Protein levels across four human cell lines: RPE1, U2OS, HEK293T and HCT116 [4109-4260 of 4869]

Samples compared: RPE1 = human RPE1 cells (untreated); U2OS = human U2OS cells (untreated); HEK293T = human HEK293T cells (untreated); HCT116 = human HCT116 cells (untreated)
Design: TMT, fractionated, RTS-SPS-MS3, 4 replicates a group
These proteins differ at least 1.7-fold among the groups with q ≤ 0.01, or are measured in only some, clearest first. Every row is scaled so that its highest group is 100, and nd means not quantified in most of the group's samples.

Serine/threonine-protein kinase Nek4 (NEK4) [P51957] | RPE1 = 59, U2OS = 57, HEK293T = 100, HCT116 = 65
Mitochondrial import inner membrane translocase subunit Tim23 (TIMM23) [O14925] | RPE1 = 52, U2OS = 81, HEK293T = 100, HCT116 = 60
Charged multivesicular body protein 2b (CHMP2B) [Q9UQN3] | RPE1 = 56, U2OS = 52, HEK293T = 100, HCT116 = 64
3-mercaptopyruvate sulfurtransferase (MPST) [P25325] | RPE1 = 78, U2OS = 100, HEK293T = 54, HCT116 = 40
Mothers against decapentaplegic homolog 5 (SMAD5) [Q99717] | RPE1 = 100, U2OS = 54, HEK293T = 88, HCT116 = 63
FLYWCH-type zinc finger-containing protein 1 (FLYWCH1) [Q4VC44] | RPE1 = 55, U2OS = 66, HEK293T = 100, HCT116 = 49
Sphingolipid delta(4)-desaturase DES1 (DEGS1) [O15121] | RPE1 = 100, U2OS = 57, HEK293T = 94, HCT116 = 52
Serine/threonine-protein kinase 4 (STK4) [Q13043] | RPE1 = 77, U2OS = 100, HEK293T = 100, HCT116 = 55
RAB6A-GEF complex partner protein 2 (RGP1) [Q92546] | RPE1 = 100, U2OS = 94, HEK293T = 59, HCT116 = 50
DNA-directed RNA polymerase I subunit RPA49 (POLR1E) [Q9GZS1] | RPE1 = 54, U2OS = 100, HEK293T = 57, HCT116 = 97
Programmed cell death protein 4 (PDCD4) [Q53EL6] | RPE1 = 65, U2OS = 72, HEK293T = 100, HCT116 = 45
Eukaryotic translation initiation factor 2 subunit 3 (EIF2S3) [P41091] | RPE1 = 70, U2OS = 54, HEK293T = 61, HCT116 = 100
Ribosome biogenesis protein SLX9 homolog (SLX9) [Q9NSI2] | RPE1 = 44, U2OS = 60, HEK293T = 82, HCT116 = 100
Protein disulfide-isomerase A3 (PDIA3) [P30101] | RPE1 = 100, U2OS = 78, HEK293T = 50, HCT116 = 70
Lactoylglutathione lyase (GLO1) [Q04760] | RPE1 = 44, U2OS = 100, HEK293T = 59, HCT116 = 48
Apoptosis regulator Bcl-2 (BCL2) [P10415] | RPE1 = 100, U2OS = 93, HEK293T = 47, HCT116 = 89
Protein DDI1 homolog 2 (DDI2) [Q5TDH0] | RPE1 = 52, U2OS = 52, HEK293T = 100, HCT116 = 63
Mitochondrial dynamics protein MIEF1 (MIEF1) [Q9NQG6] | RPE1 = 51, U2OS = 58, HEK293T = 100, HCT116 = 67
Protein arginine N-methyltransferase 5 (PRMT5) [O14744] | RPE1 = 55, U2OS = 99, HEK293T = 98, HCT116 = 100
DNA repair endonuclease XPF (ERCC4) [Q92889] | RPE1 = 76, U2OS = 86, HEK293T = 100, HCT116 = 53
Vascular endothelial zinc finger 1 (VEZF1) [Q14119] | RPE1 = 50, U2OS = 77, HEK293T = 100, HCT116 = 75
Fanconi anemia group G protein (FANCG) [O15287] | RPE1 = 51, U2OS = 58, HEK293T = 53, HCT116 = 100
Transmembrane protein 214 (TMEM214) [Q6NUQ4] | RPE1 = 100, U2OS = 98, HEK293T = 52, HCT116 = 69
Uridine-cytidine kinase-like 1 (UCKL1) [Q9NWZ5] | RPE1 = 74, U2OS = 57, HEK293T = 95, HCT116 = 100
MIT domain-containing protein 1 (MITD1) [Q8WV92] | RPE1 = 65, U2OS = 48, HEK293T = 100, HCT116 = 49
Transmembrane protein 223 (TMEM223) [A0PJW6] | RPE1 = 50, U2OS = 100, HEK293T = 74, HCT116 = 79
Condensin complex subunit 1 (NCAPD2) [Q15021] | RPE1 = 74, U2OS = 100, HEK293T = 81, HCT116 = 57
6-phosphofructo-2-kinase/fructose-2,6-bisphosphatase 4 (PFKFB4) [Q16877] | RPE1 = 100, U2OS = 61, HEK293T = 52, HCT116 = 92
ETS translocation variant 3 (ETV3) [P41162] | RPE1 = 52, U2OS = 71, HEK293T = 61, HCT116 = 100
Isopentenyl-diphosphate Delta-isomerase 1 (IDI1) [Q13907] | RPE1 = 67, U2OS = 51, HEK293T = 87, HCT116 = 100
GON-4-like protein (GON4L) [Q3T8J9] | RPE1 = 50, U2OS = 50, HEK293T = 92, HCT116 = 100
Replication factor C subunit 2 (RFC2) [P35250] | RPE1 = 47, U2OS = 81, HEK293T = 69, HCT116 = 100
F-box/LRR-repeat protein 17 (FBXL17) [Q9UF56] | RPE1 = 89, U2OS = 100, HEK293T = 45, HCT116 = 72
Endoplasmic reticulum resident protein 44 (ERP44) [Q9BS26] | RPE1 = 64, U2OS = 100, HEK293T = 73, HCT116 = 51
TLC domain-containing protein 4 (TLCD4) [Q96MV1] | RPE1 = 57, U2OS = 100, HEK293T = 51, HCT116 = 76
Serine/threonine-protein kinase 11-interacting protein (STK11IP) [Q8N1F8] | RPE1 = 100, U2OS = 67, HEK293T = 94, HCT116 = 56
Mesoderm induction early response protein 3 (MIER3) [Q7Z3K6] | RPE1 = 52, U2OS = 87, HEK293T = 100, HCT116 = 79
G-patch domain and KOW motifs-containing protein (GPKOW) [Q92917] | RPE1 = 58, U2OS = 100, HEK293T = 88, HCT116 = 84
Chromodomain-helicase-DNA-binding protein 6 (CHD6) [Q8TD26] | RPE1 = 57, U2OS = 100, HEK293T = 78, HCT116 = 72
Partitioning defective 6 homolog beta (PARD6B) [Q9BYG5] | RPE1 = 44, U2OS = 100, HEK293T = 60, HCT116 = 56
Dynactin subunit 6 (DCTN6) [O00399] | RPE1 = 100, U2OS = 71, HEK293T = 48, HCT116 = 51
Mitochondrial import receptor subunit TOM22 homolog (TOMM22) [Q9NS69] | RPE1 = 58, U2OS = 79, HEK293T = 98, HCT116 = 100
BLOC-1-related complex subunit 5 (BORCS5) [Q969J3] | RPE1 = 100, U2OS = 63, HEK293T = 51, HCT116 = 35
Transmembrane protein 126A (TMEM126A) [Q9H061] | RPE1 = 80, U2OS = 100, HEK293T = 70, HCT116 = 56
Testis-specific Y-encoded-like protein 2 (TSPYL2) [Q9H2G4] | RPE1 = 47, U2OS = 83, HEK293T = 89, HCT116 = 100
Alpha-ketoglutarate-dependent dioxygenase alkB homolog 3 (ALKBH3) [Q96Q83] | RPE1 = 73, U2OS = 51, HEK293T = 100, HCT116 = 66
Transcription initiation factor IIB (GTF2B) [Q00403] | RPE1 = 57, U2OS = 74, HEK293T = 88, HCT116 = 100
Copine-1 (CPNE1) [Q99829] | RPE1 = 100, U2OS = 61, HEK293T = 57, HCT116 = 79
FERM domain-containing protein 8 (FRMD8) [Q9BZ67] | RPE1 = 66, U2OS = 100, HEK293T = 54, HCT116 = 96
tRNA (guanine(10)-N(2))-methyltransferase TRMT11 (TRMT11) [Q7Z4G4] | RPE1 = 67, U2OS = 51, HEK293T = 100, HCT116 = 58
Protein TALPID3 (KIAA0586) [Q9BVV6] | RPE1 = 81, U2OS = 82, HEK293T = 100, HCT116 = 50
Ubiquitin-associated domain-containing protein 2 (UBAC2) [Q8NBM4] | RPE1 = 89, U2OS = 55, HEK293T = 96, HCT116 = 100
Activating transcription factor 7-interacting protein 1 (ATF7IP) [Q6VMQ6] | RPE1 = 90, U2OS = 56, HEK293T = 100, HCT116 = 99
Myb/SANT-like DNA-binding domain-containing protein 2 (MSANTD2) [Q6P1R3] | RPE1 = 100, U2OS = 43, HEK293T = 61, HCT116 = 68
GrpE protein homolog 1, mitochondrial (GRPEL1) [Q9HAV7] | RPE1 = 48, U2OS = 62, HEK293T = 77, HCT116 = 100
General transcription factor 3C polypeptide 2 (GTF3C2) [Q8WUA4] | RPE1 = 55, U2OS = 83, HEK293T = 100, HCT116 = 90
UBX domain-containing protein 2B (UBXN2B) [Q14CS0] | RPE1 = 51, U2OS = 81, HEK293T = 100, HCT116 = 56
ADP-sugar pyrophosphatase (NUDT5) [Q9UKK9] | RPE1 = 56, U2OS = 89, HEK293T = 81, HCT116 = 100
Transcription factor SPT20 homolog (SUPT20H) [Q8NEM7] | RPE1 = 53, U2OS = 62, HEK293T = 100, HCT116 = 72
Platelet-activating factor acetylhydrolase IB subunit beta (PAFAH1B1) [P43034] | RPE1 = 100, U2OS = 54, HEK293T = 77, HCT116 = 84
N-acetylgalactosamine kinase (GALK2) [Q01415] | RPE1 = 100, U2OS = 82, HEK293T = 49, HCT116 = 72
Protein FAM107B (FAM107B) [Q9H098] | RPE1 = 100, U2OS = 88, HEK293T = 54, HCT116 = 75
Neurobeachin-like protein 1 (NBEAL1) [Q6ZS30] | RPE1 = 100, U2OS = 90, HEK293T = 54, HCT116 = 51
Palmitoyltransferase ZDHHC6 (ZDHHC6) [Q9H6R6] | RPE1 = 67, U2OS = 58, HEK293T = 50, HCT116 = 100
Neurogenic locus notch homolog protein 1 (NOTCH1) [P46531] | RPE1 = 74, U2OS = 65, HEK293T = 53, HCT116 = 100
Calcyclin-binding protein (CACYBP) [Q9HB71] | RPE1 = 57, U2OS = 70, HEK293T = 98, HCT116 = 100
WD repeat-containing protein 35 (WDR35) [Q9P2L0] | RPE1 = 79, U2OS = 55, HEK293T = 100, HCT116 = 55
SWI/SNF-related matrix-associated actin-dependent regulator of chromatin subfamily A containing DEAD/H box 1 (SMARCAD1) [Q9H4L7] | RPE1 = 57, U2OS = 76, HEK293T = 100, HCT116 = 91
Kinase suppressor of Ras 2 (KSR2) [Q6VAB6] | RPE1 = 100, U2OS = 55, HEK293T = 48, HCT116 = 49
Very-long-chain (3R)-3-hydroxyacyl-CoA dehydratase 3 (HACD3) [Q9P035] | RPE1 = 84, U2OS = 100, HEK293T = 99, HCT116 = 58
Hormone-sensitive lipase (LIPE) [Q05469] | RPE1 = 67, U2OS = 86, HEK293T = 53, HCT116 = 100
Ephrin type-A receptor 8 (EPHA8) [P29322] | RPE1 = 63, U2OS = 100, HEK293T = 48, HCT116 = 54
Rab GDP dissociation inhibitor beta (GDI2) [P50395] | RPE1 = 91, U2OS = 100, HEK293T = 63, HCT116 = 53
Dipeptidyl peptidase 8 (DPP8) [Q6V1X1] | RPE1 = 100, U2OS = 53, HEK293T = 56, HCT116 = 77
SPRY domain-containing protein 4 (SPRYD4) [Q8WW59] | RPE1 = 83, U2OS = 100, HEK293T = 59, HCT116 = 45
Methylosome subunit pICln (CLNS1A) [P54105] | RPE1 = 54, U2OS = 100, HEK293T = 96, HCT116 = 62
Intraflagellar transport protein 22 homolog (IFT22) [Q9H7X7] | RPE1 = 100, U2OS = 74, HEK293T = 82, HCT116 = 41
U3 small nucleolar RNA-associated protein 25 homolog (UTP25) [Q68CQ4] | RPE1 = 56, U2OS = 69, HEK293T = 77, HCT116 = 100
Ferredoxin-2, mitochondrial (FDX2) [Q6P4F2] | RPE1 = 87, U2OS = 54, HEK293T = 100, HCT116 = 50
Regulation of nuclear pre-mRNA domain-containing protein 2 (RPRD2) [Q5VT52] | RPE1 = 66, U2OS = 57, HEK293T = 100, HCT116 = 80
WW domain-binding protein 4 (WBP4) [O75554] | RPE1 = 69, U2OS = 57, HEK293T = 60, HCT116 = 100
Vacuolar fusion protein MON1 homolog B (MON1B) [Q7L1V2] | RPE1 = 69, U2OS = 100, HEK293T = 77, HCT116 = 52
Mitochondrial ribosome-associated GTPase 2 (MTG2) [Q9H4K7] | RPE1 = 51, U2OS = 100, HEK293T = 74, HCT116 = 95
26S proteasome regulatory subunit 6A (PSMC3) [P17980] | RPE1 = 62, U2OS = 100, HEK293T = 53, HCT116 = 56
Mediator of RNA polymerase II transcription subunit 4 (MED4) [Q9NPJ6] | RPE1 = 54, U2OS = 57, HEK293T = 100, HCT116 = 75
Sarcoplasmic/endoplasmic reticulum calcium ATPase 3 (ATP2A3) [Q93084] | RPE1 = 100, U2OS = 57, HEK293T = 56, HCT116 = 86
Cell division cycle protein 20 homolog (CDC20) [Q12834] | RPE1 = 50, U2OS = 62, HEK293T = 55, HCT116 = 100
AP-1 complex subunit sigma-1A (AP1S1) [P61966] | RPE1 = 73, U2OS = 100, HEK293T = 58, HCT116 = 41
Heat shock protein 105 kDa (HSPH1) [Q92598] | RPE1 = 57, U2OS = 83, HEK293T = 77, HCT116 = 100
Beta-catenin-like protein 1 (CTNNBL1) [Q8WYA6] | RPE1 = 56, U2OS = 100, HEK293T = 89, HCT116 = 71
EARP and GARP complex-interacting protein 1 (EIPR1) [Q53HC9] | RPE1 = 100, U2OS = 46, HEK293T = 62, HCT116 = 75
BTB/POZ domain-containing protein KCTD1 (KCTD1) [Q719H9] | RPE1 = 50, U2OS = 41, HEK293T = 100, HCT116 = 58
RNA-binding protein 20 (RBM20) [Q5T481] | RPE1 = 38, U2OS = 57, HEK293T = 100, HCT116 = 51
Mitogen-activated protein kinase 1 (MAPK1) [P28482] | RPE1 = 72, U2OS = 100, HEK293T = 57, HCT116 = 58
ELKS/Rab6-interacting/CAST family member 1 (ERC1) [Q8IUD2] | RPE1 = 85, U2OS = 100, HEK293T = 52, HCT116 = 55
Centrosome-associated protein ALMS1 (ALMS1) [Q8TCU4] | RPE1 = 59, U2OS = 100, HEK293T = 70, HCT116 = 55
CST complex subunit STN1 (STN1) [Q9H668] | RPE1 = 66, U2OS = 61, HEK293T = 43, HCT116 = 100
Ubiquinol-cytochrome c reductase complex assembly factor 2 (UQCC2) [Q9BRT2] | RPE1 = 100, U2OS = 92, HEK293T = 66, HCT116 = 49
Mannose-1-phosphate guanylyltransferase catalytic subunit beta (GMPPB) [Q9Y5P6] | RPE1 = 100, U2OS = 78, HEK293T = 95, HCT116 = 55
AT-rich interactive domain-containing protein 4A (ARID4A) [P29374] | RPE1 = 52, U2OS = 100, HEK293T = 72, HCT116 = 63
RNA transcription, translation and transport factor protein (RTRAF) [Q9Y224] | RPE1 = 67, U2OS = 100, HEK293T = 83, HCT116 = 57
UPF0688 protein C1orf174 (C1orf174) [Q8IYL3] | RPE1 = 66, U2OS = 85, HEK293T = 56, HCT116 = 100
tRNA N(3)-cytidine methyltransferase METTL6 (METTL6) [Q8TCB7] | RPE1 = 51, U2OS = 48, HEK293T = 100, HCT116 = 58
Phosphoglycerate kinase 1 (PGK1) [P00558] | RPE1 = 64, U2OS = 100, HEK293T = 49, HCT116 = 58
Cerebellar degeneration-related protein 2 (CDR2) [Q01850] | RPE1 = 100, U2OS = 53, HEK293T = 74, HCT116 = 68
tRNA (guanine(37)-N(1))-methyltransferase (TRMT5) [Q32P41] | RPE1 = 54, U2OS = 100, HEK293T = 65, HCT116 = 76
Tetratricopeptide repeat protein 39B (TTC39B) [Q5VTQ0] | RPE1 = 100, U2OS = 58, HEK293T = 50, HCT116 = 69
Cytoplasmic FMR1-interacting protein 1 (CYFIP1) [Q7L576] | RPE1 = 100, U2OS = 98, HEK293T = 55, HCT116 = 87
Mitochondrial fission 1 protein (FIS1) [Q9Y3D6] | RPE1 = 100, U2OS = 57, HEK293T = 61, HCT116 = 61
Importin subunit alpha-3 (KPNA4) [O00629] | RPE1 = 100, U2OS = 73, HEK293T = 53, HCT116 = 60
Enoyl-[acyl-carrier-protein] reductase, mitochondrial (MECR) [Q9BV79] | RPE1 = 78, U2OS = 55, HEK293T = 100, HCT116 = 84
Sphingosine-1-phosphate phosphatase 1 (SGPP1) [Q9BX95] | RPE1 = 92, U2OS = 100, HEK293T = 52, HCT116 = 72
Mastermind-like protein 1 (MAML1) [Q92585] | RPE1 = 56, U2OS = 49, HEK293T = 100, HCT116 = 82
Pentatricopeptide repeat-containing protein 2, mitochondrial (PTCD2) [Q8WV60] | RPE1 = 70, U2OS = 56, HEK293T = 51, HCT116 = 100
V-type proton ATPase subunit G 1 (ATP6V1G1) [O75348] | RPE1 = 100, U2OS = 61, HEK293T = 51, HCT116 = 56
Tetratricopeptide repeat protein 14 (TTC14) [Q96N46] | RPE1 = 46, U2OS = 100, HEK293T = 62, HCT116 = 65
ADP-ribosylation factor GTPase-activating protein 2 (ARFGAP2) [Q8N6H7] | RPE1 = 100, U2OS = 79, HEK293T = 57, HCT116 = 85
Transcriptional adapter 2-beta (TADA2B) [Q86TJ2] | RPE1 = 50, U2OS = 53, HEK293T = 100, HCT116 = 72
RNA-binding protein PNO1 (PNO1) [Q9NRX1] | RPE1 = 50, U2OS = 64, HEK293T = 86, HCT116 = 100
Phosphatidylinositol transfer protein alpha isoform (PITPNA) [Q00169] | RPE1 = 100, U2OS = 57, HEK293T = 88, HCT116 = 78
BCAS3 microtubule associated cell migration factor (BCAS3) [Q9H6U6] | RPE1 = 57, U2OS = 74, HEK293T = 100, HCT116 = 67
Serine/threonine-protein phosphatase 2B catalytic subunit beta isoform (PPP3CB) [P16298] | RPE1 = 91, U2OS = 95, HEK293T = 55, HCT116 = 100
tRNA pseudouridine(38/39) synthase (PUS3) [Q9BZE2] | RPE1 = 54, U2OS = 59, HEK293T = 100, HCT116 = 71
Caspase-7 (CASP7) [P55210] | RPE1 = 60, U2OS = 89, HEK293T = 56, HCT116 = 100
Interferon-stimulated 20 kDa exonuclease-like 2 (ISG20L2) [Q9H9L3] | RPE1 = 49, U2OS = 70, HEK293T = 100, HCT116 = 70
RNA-binding protein 15 (RBM15) [Q96T37] | RPE1 = 57, U2OS = 78, HEK293T = 100, HCT116 = 84
Atlastin-2 (ATL2) [Q8NHH9] | RPE1 = 56, U2OS = 100, HEK293T = 67, HCT116 = 70
Testis-expressed protein 2 (TEX2) [Q8IWB9] | RPE1 = 100, U2OS = 91, HEK293T = 57, HCT116 = 77
tRNA-specific adenosine deaminase 2 (ADAT2) [Q7Z6V5] | RPE1 = 46, U2OS = 48, HEK293T = 93, HCT116 = 100
Adenylate cyclase type 3 (ADCY3) [O60266] | RPE1 = 100, U2OS = 74, HEK293T = 53, HCT116 = 84
WASH complex subunit 2C (WASHC2C) [Q9Y4E1] | RPE1 = 100, U2OS = 66, HEK293T = 62, HCT116 = 51
Dual specificity mitogen-activated protein kinase kinase 4 (MAP2K4) [P45985] | RPE1 = 62, U2OS = 57, HEK293T = 80, HCT116 = 100
Deoxyhypusine synthase (DHPS) [P49366] | RPE1 = 78, U2OS = 51, HEK293T = 83, HCT116 = 100
Upstream-binding protein 1 (UBP1) [Q9NZI7] | RPE1 = 100, U2OS = 52, HEK293T = 62, HCT116 = 76
Peptide chain release factor 1-like, mitochondrial (MTRF1L) [Q9UGC7] | RPE1 = 50, U2OS = 100, HEK293T = 75, HCT116 = 79
RAB6-interacting golgin (GORAB) [Q5T7V8] | RPE1 = 100, U2OS = 86, HEK293T = 75, HCT116 = 52
Zinc finger CCHC domain-containing protein 17 (ZCCHC17) [Q9NP64] | RPE1 = 59, U2OS = 67, HEK293T = 100, HCT116 = 52
Acetyl-coenzyme A transporter 1 (SLC33A1) [O00400] | RPE1 = 100, U2OS = 56, HEK293T = 80, HCT116 = 60
Histone acetyltransferase KAT8 (KAT8) [Q9H7Z6] | RPE1 = 54, U2OS = 71, HEK293T = 83, HCT116 = 100
Myotubularin-related protein 9 (MTMR9) [Q96QG7] | RPE1 = 100, U2OS = 76, HEK293T = 62, HCT116 = 56
Trichohyalin-like protein 1 (TCHHL1) [Q5QJ38] | RPE1 = 83, U2OS = 50, HEK293T = 100, HCT116 = 37
Actin-related protein 8 (ACTR8) [Q9H981] | RPE1 = 54, U2OS = 68, HEK293T = 100, HCT116 = 80
General transcription factor IIH subunit 3 (GTF2H3) [Q13889] | RPE1 = 53, U2OS = 65, HEK293T = 57, HCT116 = 100
COP9 signalosome complex subunit 8 (COPS8) [Q99627] | RPE1 = 100, U2OS = 58, HEK293T = 57, HCT116 = 28
RNA-binding protein 28 (RBM28) [Q9NW13] | RPE1 = 48, U2OS = 56, HEK293T = 83, HCT116 = 100
Next to BRCA1 gene 1 protein (NBR1) [Q14596] | RPE1 = 100, U2OS = 56, HEK293T = 57, HCT116 = 48
HAUS augmin-like complex subunit 3 (HAUS3) [Q68CZ6] | RPE1 = 75, U2OS = 54, HEK293T = 100, HCT116 = 89
ADP-ribosylation factor-related protein 1 (ARFRP1) [Q13795] | RPE1 = 100, U2OS = 59, HEK293T = 54, HCT116 = 84
Tubulin beta-4B chain (TUBB4B) [P68371] | RPE1 = 76, U2OS = 100, HEK293T = 45, HCT116 = 59
WD repeat-containing protein 76 (WDR76) [Q9H967] | RPE1 = 100, U2OS = 54, HEK293T = 80, HCT116 = 99
tRNA pseudouridine synthase Pus10 (PUS10) [Q3MIT2] | RPE1 = 92, U2OS = 86, HEK293T = 100, HCT116 = 50
Isocitrate dehydrogenase [NAD] subunit beta, mitochondrial (IDH3B) [O43837] | RPE1 = 56, U2OS = 86, HEK293T = 100, HCT116 = 94